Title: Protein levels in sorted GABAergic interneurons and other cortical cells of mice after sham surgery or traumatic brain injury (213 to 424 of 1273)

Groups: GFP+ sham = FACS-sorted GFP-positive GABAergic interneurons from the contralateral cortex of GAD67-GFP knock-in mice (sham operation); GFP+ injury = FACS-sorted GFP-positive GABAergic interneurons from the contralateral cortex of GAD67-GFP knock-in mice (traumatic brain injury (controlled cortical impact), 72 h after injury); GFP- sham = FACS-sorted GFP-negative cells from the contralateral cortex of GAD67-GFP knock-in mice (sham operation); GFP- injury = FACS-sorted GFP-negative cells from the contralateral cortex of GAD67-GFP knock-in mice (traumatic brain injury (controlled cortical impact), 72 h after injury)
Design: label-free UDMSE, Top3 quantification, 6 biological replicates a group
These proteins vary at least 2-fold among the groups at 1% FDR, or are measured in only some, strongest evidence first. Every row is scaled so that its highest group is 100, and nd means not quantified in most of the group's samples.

MARCKS-related protein (Marcksl1): GFP+ sham = 100, GFP+ injury = 97, GFP- sham = 23, GFP- injury = 27; Importin subunit alpha-4 (Kpna3): GFP+ sham = 30, GFP+ injury = 37, GFP- sham = 100, GFP- injury = 100; Tight junction protein 1 (Tjp1): GFP+ sham = 29, GFP+ injury = 31, GFP- sham = 100, GFP- injury = 82; Poly(rC)-binding protein 3 (Pcbp3): GFP+ sham = 100, GFP+ injury = 97, GFP- sham = 32, GFP- injury = 41; Ras-related protein Rab-4B (Rab4b): GFP+ sham = 100, GFP+ injury = 84, GFP- sham = 18, GFP- injury = 21; Serine/threonine-protein phosphatase PP1-alpha catalytic subunit (Ppp1ca): GFP+ sham = 26, GFP+ injury = 39, GFP- sham = 100, GFP- injury = 24; Low-density lipoprotein receptor-related protein 2 (Lrp2): GFP+ sham = 16, GFP+ injury = 20, GFP- sham = 74, GFP- injury = 100; Sperm flagellar protein 2 (Spef2): GFP+ sham = 32, GFP+ injury = 27, GFP- sham = 100, GFP- injury = 89; PHD finger protein 6 (Phf6): GFP+ sham = 100, GFP+ injury = 86, GFP- sham = 27, GFP- injury = 29; Carbonic anhydrase 2 (Ca2): GFP+ sham = 20, GFP+ injury = 20, GFP- sham = 85, GFP- injury = 100; Ribosomal protein S6 kinase alpha-2 (Rps6ka2): GFP+ sham = nd, GFP+ injury = 18, GFP- sham = 100, GFP- injury = 99; Ras-related protein Rap-1b (Rap1b): GFP+ sham = 48, GFP+ injury = 28, GFP- sham = 96, GFP- injury = 100.
Guanine nucleotide exchange factor VAV2 (Vav2): GFP+ sham = 100, GFP+ injury = 75, GFP- sham = 19, GFP- injury = 15; Putative RNA-binding protein 15B (Rbm15b): GFP+ sham = 80, GFP+ injury = 100, GFP- sham = nd, GFP- injury = 18; G kinase-anchoring protein 1 (Gkap1): GFP+ sham = 100, GFP+ injury = 59, GFP- sham = 17, GFP- injury = 18; F-box only protein 2 (Fbxo2): GFP+ sham = 26, GFP+ injury = 27, GFP- sham = 100, GFP- injury = 89; ABC-type organic anion transporter ABCA8A (Abca8a): GFP+ sham = 100, GFP+ injury = 76, GFP- sham = 11, GFP- injury = 24; Guanine nucleotide-binding protein G(q) subunit alpha (Gnaq): GFP+ sham = 31, GFP+ injury = 29, GFP- sham = 90, GFP- injury = 100; WD repeat-containing protein 19 (Wdr19): GFP+ sham = 100, GFP+ injury = 77, GFP- sham = 20, GFP- injury = 17; Zinc finger CCCH-type with G patch domain-containing protein (Zgpat): GFP+ sham = 100, GFP+ injury = 53, GFP- sham = 10, GFP- injury = 14; Protein S100-A13 (S100a13): GFP+ sham = 87, GFP+ injury = 100, GFP- sham = 36, GFP- injury = 35; V-type proton ATPase subunit E 2 (Atp6v1e2): GFP+ sham = 20, GFP+ injury = 20, GFP- sham = 86, GFP- injury = 100; Exophilin-5 (Exph5): GFP+ sham = 75, GFP+ injury = 100, GFP- sham = 24, GFP- injury = 10; Tubulin beta-6 chain (Tubb6): GFP+ sham = 33, GFP+ injury = 46, GFP- sham = 98, GFP- injury = 100.
CYFIP-related Rac1 interactor B (Cyrib): GFP+ sham = 42, GFP+ injury = 23, GFP- sham = 91, GFP- injury = 100; Novel acetylcholine receptor chaperone (Tmem35a): GFP+ sham = 100, GFP+ injury = 94, GFP- sham = 23, GFP- injury = 23; SWI/SNF-related matrix-associated actin-dependent regulator of chromatin subfamily E member 1 (Smarce1): GFP+ sham = 100, GFP+ injury = 94, GFP- sham = 6, GFP- injury = 15; Aspartoacylase (Aspa): GFP+ sham = 26, GFP+ injury = 26, GFP- sham = 100, GFP- injury = 97; Peroxisomal acyl-coenzyme A oxidase 3 (Acox3): GFP+ sham = 25, GFP+ injury = 30, GFP- sham = 91, GFP- injury = 100; Neurocalcin-delta (Ncald): GFP+ sham = 100, GFP+ injury = 97, GFP- sham = 32, GFP- injury = 42; Breast carcinoma-amplified sequence 1 homolog (Bcas1): GFP+ sham = 100, GFP+ injury = 88, GFP- sham = 22, GFP- injury = 21; Tax1-binding protein 1 homolog (Tax1bp1): GFP+ sham = 84, GFP+ injury = 100, GFP- sham = 19, GFP- injury = 33; Endonuclease domain-containing 1 protein (Endod1): GFP+ sham = 31, GFP+ injury = 32, GFP- sham = 100, GFP- injury = 99; KH domain-containing, RNA-binding, signal transduction-associated protein 3 (Khdrbs3): GFP+ sham = 100, GFP+ injury = 79, GFP- sham = 28, GFP- injury = 37; Ras-related protein Rab-3A (Rab3a): GFP+ sham = 100, GFP+ injury = 93, GFP- sham = 23, GFP- injury = 24; Bromodomain-containing protein 3 (Brd3): GFP+ sham = 99, GFP+ injury = 100, GFP- sham = 34, GFP- injury = 38.
Unconventional myosin-Vb (Myo5b): GFP+ sham = 100, GFP+ injury = 97, GFP- sham = 24, GFP- injury = 21; Proteasome activator complex subunit 1 (Psme1): GFP+ sham = 34, GFP+ injury = 42, GFP- sham = 93, GFP- injury = 100; Tropomodulin-3 (Tmod3): GFP+ sham = 100, GFP+ injury = 67, GFP- sham = 18, GFP- injury = 21; Myc box-dependent-interacting protein 1 (Bin1): GFP+ sham = 37, GFP+ injury = 34, GFP- sham = 88, GFP- injury = 100; Clathrin heavy chain 1 (Cltc): GFP+ sham = 31, GFP+ injury = 35, GFP- sham = 98, GFP- injury = 100; Arylsulfatase B (Arsb): GFP+ sham = 34, GFP+ injury = 27, GFP- sham = 90, GFP- injury = 100; U3 small nucleolar RNA-associated protein 6 homolog (Utp6): GFP+ sham = 20, GFP+ injury = 16, GFP- sham = 100, GFP- injury = 60; Very long-chain specific acyl-CoA dehydrogenase, mitochondrial (Acadvl): GFP+ sham = 42, GFP+ injury = 33, GFP- sham = 99, GFP- injury = 100; Ras GTPase-activating protein 2 (Rasa2): GFP+ sham = 100, GFP+ injury = 89, GFP- sham = 39, GFP- injury = 37; Coronin-1B (Coro1b): GFP+ sham = 38, GFP+ injury = 43, GFP- sham = 89, GFP- injury = 100; Opioid growth factor receptor (Ogfr): GFP+ sham = 90, GFP+ injury = 100, GFP- sham = 33, GFP- injury = 31; TP53-binding protein 1 (Tp53bp1): GFP+ sham = 86, GFP+ injury = 100, GFP- sham = 30, GFP- injury = 32.
Transmembrane protein 163 (Tmem163): GFP+ sham = 86, GFP+ injury = 100, GFP- sham = 20, GFP- injury = 37; Myosin-9 (Myh9): GFP+ sham = 20, GFP+ injury = 22, GFP- sham = 100, GFP- injury = 91; B-cell CLL/lymphoma 7 protein family member A (Bcl7a): GFP+ sham = 92, GFP+ injury = 100, GFP- sham = 25, GFP- injury = 26; Isocitrate dehydrogenase [NADP], mitochondrial (Idh2): GFP+ sham = 39, GFP+ injury = 39, GFP- sham = 100, GFP- injury = 98; Tubulin alpha-4A chain (Tuba4a): GFP+ sham = 39, GFP+ injury = 34, GFP- sham = 100, GFP- injury = 84; NACHT, LRR and PYD domains-containing protein 1a (Nlrp1a): GFP+ sham = 27, GFP+ injury = nd, GFP- sham = 99, GFP- injury = 100; Actin, aortic smooth muscle (Acta2): GFP+ sham = 20, GFP+ injury = 72, GFP- sham = 100, GFP- injury = 94; Exocyst complex component 7 (Exoc7): GFP+ sham = 15, GFP+ injury = 24, GFP- sham = 67, GFP- injury = 100; Emerin (Emd): GFP+ sham = 100, GFP+ injury = 85, GFP- sham = 33, GFP- injury = 39; Beta-1,3-glucosyltransferase (B3glct): GFP+ sham = 83, GFP+ injury = 100, GFP- sham = 6, GFP- injury = 12; Kinesin-like protein KIF1C (Kif1c): GFP+ sham = 18, GFP+ injury = 37, GFP- sham = 100, GFP- injury = 83; Sterile alpha motif domain-containing protein 9-like (Samd9l): GFP+ sham = 100, GFP+ injury = 91, GFP- sham = 35, GFP- injury = 31.
Mitochondrial glutamate carrier 2 (Slc25a18): GFP+ sham = 24, GFP+ injury = 16, GFP- sham = 100, GFP- injury = 99; Electrogenic sodium bicarbonate cotransporter 1 (Slc4a4): GFP+ sham = 20, GFP+ injury = 24, GFP- sham = 100, GFP- injury = 99; CAP-Gly domain-containing linker protein 2 (Clip2): GFP+ sham = 100, GFP+ injury = 88, GFP- sham = 21, GFP- injury = 18; Beta-enolase (Eno3): GFP+ sham = 68, GFP+ injury = 100, GFP- sham = 36, GFP- injury = 29; Carbamoyl-phosphate synthase [ammonia], mitochondrial (Cps1): GFP+ sham = 82, GFP+ injury = 100, GFP- sham = 45, GFP- injury = 28; Glutamate receptor 3 (Gria3): GFP+ sham = 100, GFP+ injury = 71, GFP- sham = 42, GFP- injury = 15; Reticulon-1 (Rtn1): GFP+ sham = 64, GFP+ injury = 100, GFP- sham = 27, GFP- injury = 35; Kinesin heavy chain isoform 5A (Kif5a): GFP+ sham = 21, GFP+ injury = 25, GFP- sham = 100, GFP- injury = 91; Photoreceptor cilium actin regulator (Pcare): GFP+ sham = 23, GFP+ injury = 19, GFP- sham = 58, GFP- injury = 100; Pyrroline-5-carboxylate reductase 1, mitochondrial (Pycr1): GFP+ sham = 100, GFP+ injury = 87, GFP- sham = 32, GFP- injury = 29; GAS2-like protein 2 (Gas2l2): GFP+ sham = 27, GFP+ injury = 30, GFP- sham = 75, GFP- injury = 100; Zinc finger FYVE domain-containing protein 26 (Zfyve26): GFP+ sham = 100, GFP+ injury = 46, GFP- sham = 14, GFP- injury = 14.
Fatty acid-binding protein, heart (Fabp3): GFP+ sham = 85, GFP+ injury = 100, GFP- sham = 34, GFP- injury = 43; ATP-dependent RNA helicase DHX29 (Dhx29): GFP+ sham = 100, GFP+ injury = 84, GFP- sham = 28, GFP- injury = 31; Transcription factor EB (Tfeb): GFP+ sham = 100, GFP+ injury = 75, GFP- sham = 12, GFP- injury = 10; RUN and FYVE domain-containing protein 1 (Rufy1): GFP+ sham = 32, GFP+ injury = 27, GFP- sham = 100, GFP- injury = 92; Vacuolar protein sorting-associated protein 26A (Vps26a): GFP+ sham = 31, GFP+ injury = 40, GFP- sham = 88, GFP- injury = 100; Profilin-2 (Pfn2): GFP+ sham = 80, GFP+ injury = 100, GFP- sham = 35, GFP- injury = 34; Cytosolic non-specific dipeptidase (Cndp2): GFP+ sham = 35, GFP+ injury = 34, GFP- sham = 90, GFP- injury = 100; LIM and senescent cell antigen-like-containing domain protein 2 (Lims2): GFP+ sham = 100, GFP+ injury = 72, GFP- sham = 21, GFP- injury = 24; Aldo-keto reductase family 1 member B7 (Akr1b7): GFP+ sham = nd, GFP+ injury = 32, GFP- sham = 100, GFP- injury = 99; Unconventional myosin-Id (Myo1d): GFP+ sham = 100, GFP+ injury = 98, GFP- sham = 34, GFP- injury = 20; Histone-lysine N-methyltransferase, H3 lysine-36 specific (Nsd1): GFP+ sham = 23, GFP+ injury = 29, GFP- sham = 100, GFP- injury = 95; Glutamate receptor ionotropic, NMDA 3B (Grin3b): GFP+ sham = 22, GFP+ injury = 22, GFP- sham = 100, GFP- injury = 47.
Alpha-aminoadipic semialdehyde dehydrogenase (Aldh7a1): GFP+ sham = 30, GFP+ injury = 44, GFP- sham = 100, GFP- injury = 98; Myosin-8 (Myh8): GFP+ sham = 30, GFP+ injury = 14, GFP- sham = 100, GFP- injury = 86; Peroxisomal succinyl-coenzyme A thioesterase (Acot4): GFP+ sham = 25, GFP+ injury = 100, GFP- sham = 14, GFP- injury = 17; Plexin-D1 (Plxnd1): GFP+ sham = 88, GFP+ injury = 100, GFP- sham = 33, GFP- injury = 29; Serpin B6 (Serpinb6): GFP+ sham = 30, GFP+ injury = 37, GFP- sham = 100, GFP- injury = 93; Cysteine and glycine-rich protein 1 (Csrp1): GFP+ sham = 35, GFP+ injury = 47, GFP- sham = 93, GFP- injury = 100; Serine/threonine-protein kinase WNK1 (Wnk1): GFP+ sham = 12, GFP+ injury = 14, GFP- sham = 25, GFP- injury = 100; Rap guanine nucleotide exchange factor 2 (Rapgef2): GFP+ sham = 100, GFP+ injury = 93, GFP- sham = 21, GFP- injury = 16; Multivesicular body subunit 12B (Mvb12b): GFP+ sham = 94, GFP+ injury = 100, GFP- sham = 25, GFP- injury = 29; Methanethiol oxidase (Selenbp1): GFP+ sham = 28, GFP+ injury = 30, GFP- sham = 100, GFP- injury = 87; Ubiquitin carboxyl-terminal hydrolase 10 (Usp10): GFP+ sham = 100, GFP+ injury = 53, GFP- sham = 10, GFP- injury = 10; Inositol 1,4,5-trisphosphate-gated calcium channel ITPR2 (Itpr2): GFP+ sham = 26, GFP+ injury = 25, GFP- sham = 64, GFP- injury = 100.
Unconventional myosin-Ih (Myo1h): GFP+ sham = 25, GFP+ injury = 25, GFP- sham = 100, GFP- injury = 85; Profilin-1 (Pfn1): GFP+ sham = 35, GFP+ injury = 45, GFP- sham = 97, GFP- injury = 100; Sideroflexin-5 (Sfxn5): GFP+ sham = 31, GFP+ injury = 25, GFP- sham = 93, GFP- injury = 100; Importin subunit beta-1 (Kpnb1): GFP+ sham = 33, GFP+ injury = 43, GFP- sham = 86, GFP- injury = 100; Ataxin-3 (Atxn3): GFP+ sham = 18, GFP+ injury = 31, GFP- sham = 57, GFP- injury = 100; Protein transport protein Sec23B (Sec23b): GFP+ sham = 100, GFP+ injury = 40, GFP- sham = 16, GFP- injury = 15; Polyamine-modulated factor 1-binding protein 1 (Pmfbp1): GFP+ sham = 32, GFP+ injury = 27, GFP- sham = 100, GFP- injury = 96; Ornithine aminotransferase, mitochondrial (Oat): GFP+ sham = 29, GFP+ injury = 26, GFP- sham = 100, GFP- injury = 87; Galactosylceramide sulfotransferase (Gal3st1): GFP+ sham = 10, GFP+ injury = 16, GFP- sham = 62, GFP- injury = 100; Phosphopentomutase (Pgm2): GFP+ sham = 30, GFP+ injury = 35, GFP- sham = 94, GFP- injury = 100; Myosin phosphatase Rho-interacting protein (Mprip): GFP+ sham = 27, GFP+ injury = 26, GFP- sham = 100, GFP- injury = 93; Long-chain specific acyl-CoA dehydrogenase, mitochondrial (Acadl): GFP+ sham = 34, GFP+ injury = 36, GFP- sham = 100, GFP- injury = 99.
Protein phosphatase 1 regulatory subunit 14B (Ppp1r14b): GFP+ sham = 68, GFP+ injury = 100, GFP- sham = 20, GFP- injury = 21; DNA replication licensing factor MCM7 (Mcm7): GFP+ sham = 100, GFP+ injury = 91, GFP- sham = 33, GFP- injury = 35; Nonsense-mediated mRNA decay factor SMG8 (Smg8): GFP+ sham = 23, GFP+ injury = 30, GFP- sham = 84, GFP- injury = 100; Eukaryotic translation initiation factor 1A, X-chromosomal (Eif1ax): GFP+ sham = 34, GFP+ injury = 100, GFP- sham = 64, GFP- injury = 66; Tripeptidyl-peptidase 1 (Tpp1): GFP+ sham = 41, GFP+ injury = 32, GFP- sham = 100, GFP- injury = 86; Acetyl-coenzyme A synthetase 2-like, mitochondrial (Acss1): GFP+ sham = 27, GFP+ injury = 37, GFP- sham = 87, GFP- injury = 100; Bile salt export pump (Abcb11): GFP+ sham = 93, GFP+ injury = 100, GFP- sham = 31, GFP- injury = 26; Serine/threonine-protein phosphatase 2A 65 kDa regulatory subunit A beta isoform (Ppp2r1b): GFP+ sham = 42, GFP+ injury = 30, GFP- sham = 100, GFP- injury = 94; 4-aminobutyrate aminotransferase, mitochondrial (Abat): GFP+ sham = 36, GFP+ injury = 40, GFP- sham = 100, GFP- injury = 90; Toll-like receptor 1 (Tlr1): GFP+ sham = nd, GFP+ injury = 22, GFP- sham = 100, GFP- injury = 82; Sciellin (Scel): GFP+ sham = 28, GFP+ injury = 29, GFP- sham = 100, GFP- injury = 79; High mobility group protein HMG-I/HMG-Y (Hmga1): GFP+ sham = 50, GFP+ injury = 40, GFP- sham = 100, GFP- injury = 99.
Glutamate receptor ionotropic, NMDA 2B (Grin2b): GFP+ sham = 100, GFP+ injury = 79, GFP- sham = 39, GFP- injury = 19; Transcription factor p65 (Rela): GFP+ sham = 39, GFP+ injury = 38, GFP- sham = 100, GFP- injury = 91; Transgelin-2 (Tagln2): GFP+ sham = 35, GFP+ injury = 38, GFP- sham = 77, GFP- injury = 100; Differentially expressed in FDCP 6 (Def6): GFP+ sham = 13, GFP+ injury = 25, GFP- sham = 52, GFP- injury = 100; Nuclear factor 1 C-type (Nfic): GFP+ sham = 56, GFP+ injury = 31, GFP- sham = 100, GFP- injury = 94; Activating signal cointegrator 1 complex subunit 3 (Ascc3): GFP+ sham = 30, GFP+ injury = 33, GFP- sham = 100, GFP- injury = 95; Poly(A) polymerase beta (Papolb): GFP+ sham = 27, GFP+ injury = 34, GFP- sham = 100, GFP- injury = 71; Tight junction protein 2 (Tjp2): GFP+ sham = 42, GFP+ injury = 29, GFP- sham = 96, GFP- injury = 100; Aldehyde dehydrogenase, mitochondrial (Aldh2): GFP+ sham = 42, GFP+ injury = 35, GFP- sham = 97, GFP- injury = 100; Latexin (Lxn): GFP+ sham = nd, GFP+ injury = 26, GFP- sham = 96, GFP- injury = 100; Centrosome and spindle pole associated protein 1 (Cspp1): GFP+ sham = 24, GFP+ injury = 21, GFP- sham = 98, GFP- injury = 100; Little elongation complex subunit 1 (Ice1): GFP+ sham = 19, GFP+ injury = 24, GFP- sham = 94, GFP- injury = 100.
Trifunctional enzyme subunit alpha, mitochondrial (Hadha): GFP+ sham = 33, GFP+ injury = 42, GFP- sham = 100, GFP- injury = 98; Nuclear pore complex protein Nup107 (Nup107): GFP+ sham = 100, GFP+ injury = 72, GFP- sham = 28, GFP- injury = 21; Heme-binding protein 1 (Hebp1): GFP+ sham = 39, GFP+ injury = 31, GFP- sham = 94, GFP- injury = 100; Aldo-keto reductase family 1 member B1 (Akr1b1): GFP+ sham = 29, GFP+ injury = 30, GFP- sham = 77, GFP- injury = 100; Histone-lysine N-methyltransferase NSD2 (Nsd2): GFP+ sham = 100, GFP+ injury = 91, GFP- sham = 36, GFP- injury = 32; ATP-binding cassette sub-family C member 12 (Abcc12): GFP+ sham = 28, GFP+ injury = 23, GFP- sham = 100, GFP- injury = 57; Serine/threonine-protein phosphatase 2A 55 kDa regulatory subunit B delta isoform (Ppp2r2d): GFP+ sham = nd, GFP+ injury = 100, GFP- sham = 16, GFP- injury = nd; Neuron-specific calcium-binding protein hippocalcin (Hpca): GFP+ sham = 100, GFP+ injury = 85, GFP- sham = 37, GFP- injury = 37; F-actin-capping protein subunit alpha-2 (Capza2): GFP+ sham = 31, GFP+ injury = 39, GFP- sham = 95, GFP- injury = 100; Protein RRP5 homolog (Pdcd11): GFP+ sham = 70, GFP+ injury = 100, GFP- sham = 33, GFP- injury = 30; Heme oxygenase 2 (Hmox2): GFP+ sham = 35, GFP+ injury = 33, GFP- sham = 95, GFP- injury = 100; Unconventional myosin-If (Myo1f): GFP+ sham = 100, GFP+ injury = 79, GFP- sham = 39, GFP- injury = 27.
Core histone macro-H2A.2 (Macroh2a2): GFP+ sham = 100, GFP+ injury = 90, GFP- sham = 43, GFP- injury = 40; Ubiquitin-conjugating enzyme E2 J1 (Ube2j1): GFP+ sham = 43, GFP+ injury = 36, GFP- sham = 98, GFP- injury = 100; Tubulin alpha-8 chain (Tuba8): GFP+ sham = 100, GFP+ injury = 60, GFP- sham = 55, GFP- injury = 37; Ubiquitin-like modifier-activating enzyme 6 (Uba6): GFP+ sham = 100, GFP+ injury = 83, GFP- sham = 17, GFP- injury = 19; Ribosome-binding protein 1 (Rrbp1): GFP+ sham = 46, GFP+ injury = 35, GFP- sham = 98, GFP- injury = 100; Eukaryotic translation initiation factor 1b (Eif1b): GFP+ sham = 46, GFP+ injury = 100, GFP- sham = 21, GFP- injury = 34; Selenoprotein H (Selenoh): GFP+ sham = 93, GFP+ injury = 100, GFP- sham = 27, GFP- injury = 30; Poly(A)-specific ribonuclease PARN (Parn): GFP+ sham = nd, GFP+ injury = 13, GFP- sham = 100, GFP- injury = 89; Filamin A-interacting protein 1-like (Filip1l): GFP+ sham = 100, GFP+ injury = 75, GFP- sham = 17, GFP- injury = 32; NADH-cytochrome b5 reductase 3 (Cyb5r3): GFP+ sham = 38, GFP+ injury = 48, GFP- sham = 89, GFP- injury = 100; U3 small nucleolar RNA-associated protein 15 homolog (Utp15): GFP+ sham = nd, GFP+ injury = 22, GFP- sham = 84, GFP- injury = 100; Ribosome maturation protein SBDS (Sbds): GFP+ sham = 24, GFP+ injury = 46, GFP- sham = 100, GFP- injury = 92.
Proto-oncogene vav (Vav1): GFP+ sham = 81, GFP+ injury = 100, GFP- sham = 31, GFP- injury = 32; Volume-regulated anion channel subunit LRRC8A (Lrrc8a): GFP+ sham = 26, GFP+ injury = 32, GFP- sham = 91, GFP- injury = 100; Annexin A6 (Anxa6): GFP+ sham = 21, GFP+ injury = 28, GFP- sham = 100, GFP- injury = 90; AMP deaminase 3 (Ampd3): GFP+ sham = 100, GFP+ injury = 98, GFP- sham = 38, GFP- injury = 43; Protein S100-A9 (S100a9): GFP+ sham = 13, GFP+ injury = 18, GFP- sham = 100, GFP- injury = 59; Hypoxanthine-guanine phosphoribosyltransferase (Hprt1): GFP+ sham = 34, GFP+ injury = 40, GFP- sham = 94, GFP- injury = 100; Cingulin (Cgn): GFP+ sham = 88, GFP+ injury = 100, GFP- sham = 21, GFP- injury = 22; Ribonuclease inhibitor (Rnh1): GFP+ sham = 38, GFP+ injury = 41, GFP- sham = 85, GFP- injury = 100; RAC-gamma serine/threonine-protein kinase (Akt3): GFP+ sham = 100, GFP+ injury = 70, GFP- sham = 32, GFP- injury = 31; ATP-dependent RNA helicase DDX3X (Ddx3x): GFP+ sham = 100, GFP+ injury = 90, GFP- sham = 41, GFP- injury = 48; Protein CIP2A (Cip2a): GFP+ sham = 30, GFP+ injury = 37, GFP- sham = 100, GFP- injury = 87; PC4 and SFRS1-interacting protein (Psip1): GFP+ sham = 100, GFP+ injury = 98, GFP- sham = 49, GFP- injury = 42.
PDZ and LIM domain protein 5 (Pdlim5): GFP+ sham = 34, GFP+ injury = 43, GFP- sham = 100, GFP- injury = 91; Oligodendrocyte transcription factor 2 (Olig2): GFP+ sham = 100, GFP+ injury = 84, GFP- sham = 28, GFP- injury = 32; Tripartite motif-containing protein 2 (Trim2): GFP+ sham = 75, GFP+ injury = 100, GFP- sham = 39, GFP- injury = 38; Disks large homolog 3 (Dlg3): GFP+ sham = 100, GFP+ injury = 95, GFP- sham = 31, GFP- injury = 31; Glutamine amidotransferase-like class 1 domain-containing protein 3, mitochondrial (Gatd3): GFP+ sham = 38, GFP+ injury = 41, GFP- sham = 100, GFP- injury = 76; Dedicator of cytokinesis protein 9 (Dock9): GFP+ sham = 41, GFP+ injury = 44, GFP- sham = 99, GFP- injury = 100; Actin-related protein 2/3 complex subunit 5 (Arpc5): GFP+ sham = 35, GFP+ injury = 32, GFP- sham = 77, GFP- injury = 100; PHD and RING finger domain-containing protein 1 (Phrf1): GFP+ sham = 36, GFP+ injury = 78, GFP- sham = 90, GFP- injury = 100; 4-trimethylaminobutyraldehyde dehydrogenase (Aldh9a1): GFP+ sham = 27, GFP+ injury = 32, GFP- sham = 96, GFP- injury = 100; Mitochondrial amidoxime reducing component 2 (Mtarc2): GFP+ sham = 47, GFP+ injury = 38, GFP- sham = 93, GFP- injury = 100; RNA-binding protein Nova-1 (Nova1): GFP+ sham = 100, GFP+ injury = 81, GFP- sham = 31, GFP- injury = 30; Rab GDP dissociation inhibitor beta (Gdi2): GFP+ sham = 35, GFP+ injury = 51, GFP- sham = 100, GFP- injury = 99.
45 kDa calcium-binding protein (Sdf4): GFP+ sham = 44, GFP+ injury = 29, GFP- sham = 86, GFP- injury = 100; Nuclear factor 1 X-type (Nfix): GFP+ sham = 100, GFP+ injury = 98, GFP- sham = 45, GFP- injury = 35; H-2 class I histocompatibility antigen, D-B alpha chain (H2-D1): GFP+ sham = 36, GFP+ injury = 35, GFP- sham = 80, GFP- injury = 100; Serine/threonine-protein phosphatase PP1-gamma catalytic subunit (Ppp1cc): GFP+ sham = 64, GFP+ injury = 68, GFP- sham = 29, GFP- injury = 100; Ribosome quality control complex subunit NEMF (Nemf): GFP+ sham = 37, GFP+ injury = 33, GFP- sham = 93, GFP- injury = 100; Teneurin-2 (Tenm2): GFP+ sham = 100, GFP+ injury = 83, GFP- sham = 23, GFP- injury = 21; Tubulin polymerization-promoting protein (Tppp): GFP+ sham = 36, GFP+ injury = 44, GFP- sham = 100, GFP- injury = 89; Paxillin (Pxn): GFP+ sham = 38, GFP+ injury = 36, GFP- sham = 92, GFP- injury = 100; Ferrochelatase, mitochondrial (Fech): GFP+ sham = 35, GFP+ injury = 26, GFP- sham = 75, GFP- injury = 100; Ubiquitin-protein ligase E3B (Ube3b): GFP+ sham = 78, GFP+ injury = 100, GFP- sham = 29, GFP- injury = 28; Brefeldin A-inhibited guanine nucleotide-exchange protein 2 (Arfgef2): GFP+ sham = 100, GFP+ injury = 86, GFP- sham = 27, GFP- injury = 31; Mitochondrial adenyl nucleotide antiporter SLC25A23 (Slc25a23): GFP+ sham = 91, GFP+ injury = 100, GFP- sham = 34, GFP- injury = 18.
Gasdermin-D (Gsdmd): GFP+ sham = 97, GFP+ injury = 100, GFP- sham = 41, GFP- injury = 33; Non-selective voltage-gated ion channel VDAC2 (Vdac2): GFP+ sham = 44, GFP+ injury = 42, GFP- sham = 100, GFP- injury = 98; Caprin-1 (Caprin1): GFP+ sham = 100, GFP+ injury = 93, GFP- sham = 37, GFP- injury = 48; Hexokinase HKDC1 (Hkdc1): GFP+ sham = 41, GFP+ injury = 25, GFP- sham = 98, GFP- injury = 100; Phospholipid-transporting ATPase ID (Atp8b2): GFP+ sham = nd, GFP+ injury = 22, GFP- sham = 100, GFP- injury = 83; Elongation factor 1-alpha 2 (Eef1a2): GFP+ sham = 100, GFP+ injury = 92, GFP- sham = 44, GFP- injury = 44; Spartin (Spart): GFP+ sham = 49, GFP+ injury = 36, GFP- sham = 100, GFP- injury = 91; Kinesin-like protein KIF13A (Kif13a): GFP+ sham = 92, GFP+ injury = 100, GFP- sham = 47, GFP- injury = 40; Kinase suppressor of Ras 1 (Ksr1): GFP+ sham = 98, GFP+ injury = 100, GFP- sham = 31, GFP- injury = 37; Microtubule-associated protein tau (Mapt): GFP+ sham = 86, GFP+ injury = 100, GFP- sham = 39, GFP- injury = 46; Ras suppressor protein 1 (Rsu1): GFP+ sham = 28, GFP+ injury = 32, GFP- sham = 87, GFP- injury = 100; Actin, cytoplasmic 1 (Actb): GFP+ sham = 39, GFP+ injury = 49, GFP- sham = 100, GFP- injury = 90.
Probable phospholipid-transporting ATPase IIA (Atp9a): GFP+ sham = 21, GFP+ injury = 23, GFP- sham = 100, GFP- injury = 91; Endoribonuclease Dicer (Dicer1): GFP+ sham = 28, GFP+ injury = 55, GFP- sham = 89, GFP- injury = 100; Bromodomain adjacent to zinc finger domain protein 1A (Baz1a): GFP+ sham = 100, GFP+ injury = 85, GFP- sham = 27, GFP- injury = 26; Cytoplasmic dynein 2 intermediate chain 1 (Dync2i1): GFP+ sham = 90, GFP+ injury = 100, GFP- sham = nd, GFP- injury = 24; S-adenosylhomocysteine hydrolase-like protein 1 (Ahcyl1): GFP+ sham = 30, GFP+ injury = 43, GFP- sham = 98, GFP- injury = 100; Nuclear pore complex protein Nup133 (Nup133): GFP+ sham = 25, GFP+ injury = 25, GFP- sham = 100, GFP- injury = 82; Phosphoglucomutase-1 (Pgm1): GFP+ sham = 35, GFP+ injury = 46, GFP- sham = 100, GFP- injury = 88; Endothelial differentiation-related factor 1 (Edf1): GFP+ sham = 21, GFP+ injury = 42, GFP- sham = 68, GFP- injury = 100.